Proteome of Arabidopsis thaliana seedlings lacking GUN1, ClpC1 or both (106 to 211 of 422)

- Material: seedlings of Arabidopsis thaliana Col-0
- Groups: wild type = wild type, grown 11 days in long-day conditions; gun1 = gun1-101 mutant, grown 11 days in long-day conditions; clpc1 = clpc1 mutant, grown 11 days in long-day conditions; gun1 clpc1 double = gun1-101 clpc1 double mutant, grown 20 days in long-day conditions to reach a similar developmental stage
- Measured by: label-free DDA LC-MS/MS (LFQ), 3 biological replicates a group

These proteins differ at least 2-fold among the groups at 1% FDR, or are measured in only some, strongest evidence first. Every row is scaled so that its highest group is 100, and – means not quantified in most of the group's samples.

gene,protein_id,protein_name,wild type,gun1,clpc1,gun1 clpc1 double
At4g39970,Q680K2,Haloacid dehalogenase-like hydrolase domain-containing protein At4g39970,100,77,56,25
RBCS-1B,P10796,"Ribulose bisphosphate carboxylase small subunit 1B, chloroplastic",100,90,74,27
At4g02530,O22773,"Thylakoid lumenal 16.5 kDa protein, chloroplastic",96,100,68,26
CP29A,Q43349,"29 kDa ribonucleoprotein, chloroplastic",33,34,100,73
LHCB5,Q9XF89,"Chlorophyll a-b binding protein CP26, chloroplastic",100,89,65,33
LHCA1,Q01667,"Chlorophyll a-b binding protein 6, chloroplastic",100,91,73,24
CHLH,Q9FNB0,"Magnesium-chelatase subunit ChlH, chloroplastic",22,24,44,100
AT4G31530,AT4G31530,NAD(P)-binding Rossmann-fold superfamily protein,100,92,73,20
DHS2,Q00218,"Phospho-2-dehydro-3-deoxyheptonate aldolase 2, chloroplastic",35,36,100,75
NOA1,Q66GP9,"NO-associated protein 1, chloroplastic/mitochondrial",14,13,100,64
CRR41,Q9C685,"Protein CHLORORESPIRATORY REDUCTION 41, chloroplastic",100,77,84,25
At1g22410,AT1G22410,Class-II DAHP synthetase family protein,28,27,89,100
BGAL6,Q9FFN4,Beta-galactosidase 6,75,77,100,18
At5g48790,AT5G48790,Domain of unknown function (DUF1995),98,100,66,24
At3g63540,P82658,"Thylakoid lumenal 19 kDa protein, chloroplastic",100,82,81,24
At3g55800,P46283,"Sedoheptulose-1,7-bisphosphatase, chloroplastic",100,91,73,34
RH3,Q8L7S8,"DEAD-box ATP-dependent RNA helicase 3, chloroplastic",24,27,73,100
TL29,P82281,"Thylakoid lumenal 29 kDa protein, chloroplastic",97,100,64,29
At1g75040,P28493,Pathogenesis-related protein 5,–,9,18,100
THIC,O82392,"Phosphomethylpyrimidine synthase, chloroplastic",33,30,98,100
At4g10300,AT4G10300,RmlC-like cupins superfamily protein,100,94,73,31
PAB,Q94JY0,"Protein IN CHLOROPLAST ATPASE BIOGENESIS, chloroplastic",100,77,58,30
CAS,Q9FN48,"Calcium sensing receptor, chloroplastic",97,100,55,33
G6PD2,Q9FY99,"Glucose-6-phosphate 1-dehydrogenase 2, chloroplastic",25,24,74,100
petA,P56771,Cytochrome f,94,100,95,36
DHFS,F4JYE9,Dihydrofolate synthetase,100,68,97,14
PGR5,Q9SL05,"Protein PROTON GRADIENT REGULATION 5, chloroplastic",100,97,54,19
At1g27020,AT1G27020,unknown protein,10,28,73,100
At5g47840,Q9FIJ7,"Adenylate kinase 2, chloroplastic",90,100,79,34
SOT12,P52839,Cytosolic sulfotransferase 12,22,28,15,100
DEGP1,O22609,"Protease Do-like 1, chloroplastic",100,92,74,31
P67,Q8GWE0,"Pentatricopeptide repeat-containing protein At4g16390, chloroplastic",44,39,100,96
psbF,P62095,Cytochrome b559 subunit beta,–,100,73,23
atpE,P09468,"ATP synthase epsilon chain, chloroplastic",98,100,95,29
PKP2,Q9FLW9,Plastidial pyruvate kinase 2,39,44,100,81
ndhH,P56753,"NAD(P)H-quinone oxidoreductase subunit H, chloroplastic",92,84,100,28
AHASS1,Q93YZ7,"Acetolactate synthase small subunit 1, chloroplastic",37,44,98,100
At1g54500,AT1G54500,Rubredoxin-like superfamily protein,100,100,82,34
At1g70820,AT1G70820,"phosphoglucomutase, putative / glucose phosphomutase, putative",100,99,83,21
AT1G70200.1,AT1G70200.1,RNA-binding (RRM/RBD/RNP motifs) family protein,–,28,100,67
CYP97A3,Q93VK5,"Protein LUTEIN DEFICIENT 5, chloroplastic",40,36,88,100
ATP1,Q9LU63,"Probable pterin-4-alpha-carbinolamine dehydratase, chloroplastic",36,37,100,66
PSAK,Q9SUI5,"Photosystem I reaction center subunit psaK, chloroplastic",100,78,81,22
rpl16,P56793,Large ribosomal subunit protein uL16c,69,61,100,37
PPD3,Q9S720,"PsbP domain-containing protein 3, chloroplastic",81,100,55,17
FBA5,O65581,"Fructose-bisphosphate aldolase 5, cytosolic",100,90,54,36
At4g37920,Q84WN0,Uncharacterized protein At4g37920,28,23,66,100
At4g01037,A0MFS5,"Protein WHAT'S THIS FACTOR 1 homolog, chloroplastic",36,30,100,81
CS26,O22682,"S-sulfo-L-cysteine synthase (O-acetyl-L-serine-dependent), chloroplastic",34,30,100,97
RPL24,P92959,Large ribosomal subunit protein uL24c,57,56,100,38
CYP28,O65220,"Peptidyl-prolyl cis-trans isomerase CYP28, chloroplastic",100,90,74,30
KEA1,Q9ZTZ7,"K(+) efflux antiporter 1, chloroplastic",100,96,94,33
PSAH1/PSAH2,Q9SUI7,"Photosystem I reaction center subunit VI-1, chloroplastic",100,92,70,24
RPL28,O22795,Large ribosomal subunit protein bL28c,52,56,100,39
At1g29700,AT1G29700,Metallo-hydrolase/oxidoreductase superfamily protein,56,56,100,19
AT5G38660,AT5G38660,acclimation of photosynthesis to environment,95,100,81,42
CYP26-2,F4HTT6,"Peptidyl-prolyl cis-trans isomerase CYP26-2, chloroplastic",100,96,64,29
AT5G08050.1,AT5G08050.1,Protein of unknown function (DUF1118),90,100,56,35
AT1G29920.1,AT1G29920.1,chlorophyll A/B-binding protein 2,–,25,100,45
GAPCP1/GAPCP2,Q9SAJ6,"Glyceraldehyde-3-phosphate dehydrogenase GAPCP1, chloroplastic",28,54,72,100
rsgA,Q4V399,"Small ribosomal subunit biogenesis GTPase RsgA 1, mitochondrial",22,21,100,82
accD,P56765,"Acetyl-coenzyme A carboxylase carboxyl transferase subunit beta, chloroplastic",70,67,100,39
MPH1,Q9FL44,Protein MAINTENANCE OF PSII UNDER HIGH LIGHT 1,95,100,67,31
HSP90-5,Q9SIF2,"Heat shock protein 90-5, chloroplastic",48,46,92,100
BCA1,P27140,"Beta carbonic anhydrase 1, chloroplastic",28,21,43,100
TL20.3,Q8H1Q1,"Thylakoid lumenal protein TL20.3, chloroplastic",97,100,67,24
AT2G23670.1,AT2G23670.1,homolog of Synechocystis YCF37,86,100,59,36
CCaP1,Q9SXE9,Cytosolic calcium-binding protein 1,36,35,39,100
At5g66090,AT5G66090,unknown protein,100,89,56,24
ndhO,Q9S829,"NAD(P)H-quinone oxidoreductase subunit O, chloroplastic",100,83,81,31
CAD7,Q02971,Cinnamyl alcohol dehydrogenase 7,100,85,88,38
PNSB1,Q9S9N6,"Photosynthetic NDH subunit of subcomplex B 1, chloroplastic",100,82,81,35
rpl22,P56795,Large ribosomal subunit protein uL22c,42,40,100,31
PGRL1A,Q8H112,"PGR5-like protein 1A, chloroplastic",91,100,69,37
AT1G01080,AT1G01080,RNA-binding (RRM/RBD/RNP motifs) family protein,87,81,100,35
LHCB4.1,Q07473,"Chlorophyll a-b binding protein CP29.1, chloroplastic",100,100,82,41
RPL13,Q9SYL9,Large ribosomal subunit protein uL13c,65,54,100,33
ISE2,B9DFG3,DExH-box ATP-dependent RNA helicase DExH15 chloroplastic,29,35,100,53
PTAC16,Q9STF2,"Protein PLASTID TRANSCRIPTIONALLY ACTIVE 16, chloroplastic",92,100,62,41
At3g09210,AT3G09210,plastid transcriptionally active 13,30,26,100,54
RAF1.2,Q9SR19,"Rubisco accumulation factor 1.2, chloroplastic",41,42,100,75
GPX1,P52032,"Phospholipid hydroperoxide glutathione peroxidase 1, chloroplastic",100,99,86,36
ndhN,Q9LVM2,"NAD(P)H-quinone oxidoreductase subunit N, chloroplastic",96,100,82,31
GAPB,P25857,"Glyceraldehyde-3-phosphate dehydrogenase GAPB, chloroplastic",100,93,78,42
OSB2,Q8GXH3,"Protein OSB2, chloroplastic",25,–,96,100
HO1,O48782,"Heme oxygenase 1, chloroplastic",41,42,100,67
TKL-1,Q8RWV0,"Transketolase-1, chloroplastic",100,92,89,47
At1g66100,Q9C8D6,Probable thionin-2.4,50,100,61,20
ASN1,P49078,Asparagine synthetase [glutamine-hydrolyzing] 1,23,30,56,100
CPEFG,Q9SI75,"Elongation factor G, chloroplastic",51,49,100,80
AT5G17170.1,AT5G17170.1,rubredoxin family protein,100,99,74,40
PNSB2,Q94AQ8,"Photosynthetic NDH subunit of subcomplex B 2, chloroplastic",100,93,83,42
ASP2,P46645,"Aspartate aminotransferase, cytoplasmic isozyme 1",39,47,48,100
At5g52970,Q9LVV5,"Thylakoid lumenal 15.0 kDa protein 2, chloroplastic",72,100,83,30
ycf4,P56788,Photosystem I assembly protein Ycf4,57,47,100,32
TL17,P81760,"Thylakoid lumenal 17.4 kDa protein, chloroplastic",88,100,83,34
HCF136,O82660,"Photosystem II stability/assembly factor HCF136, chloroplastic",100,97,84,46
DHAR3,Q8LE52,"Glutathione S-transferase DHAR3, chloroplastic",100,88,75,39
At3g56060,AT3G56060,Glucose-methanol-choline (GMC) oxidoreductase family protein,42,–,100,18
PGDH3,Q9LT69,"D-3-phosphoglycerate dehydrogenase 3, chloroplastic",99,100,53,33
RPL4,O50061,Large ribosomal subunit protein uL4c,53,54,100,46
AT1G74730.1,AT1G74730.1,Protein of unknown function (DUF1118),71,100,48,29
PTAC2,Q9S7Q2,"Pentatricopeptide repeat-containing protein At1g74850, chloroplastic",44,38,100,80
CYP38,Q9SSA5,"Peptidyl-prolyl cis-trans isomerase CYP38, chloroplastic",95,100,66,43
At1g02150,Q8LPS6,Pentatricopeptide repeat-containing protein At1g02150,46,40,100,58
At1g32060,P25697,"Phosphoribulokinase, chloroplastic",100,94,83,42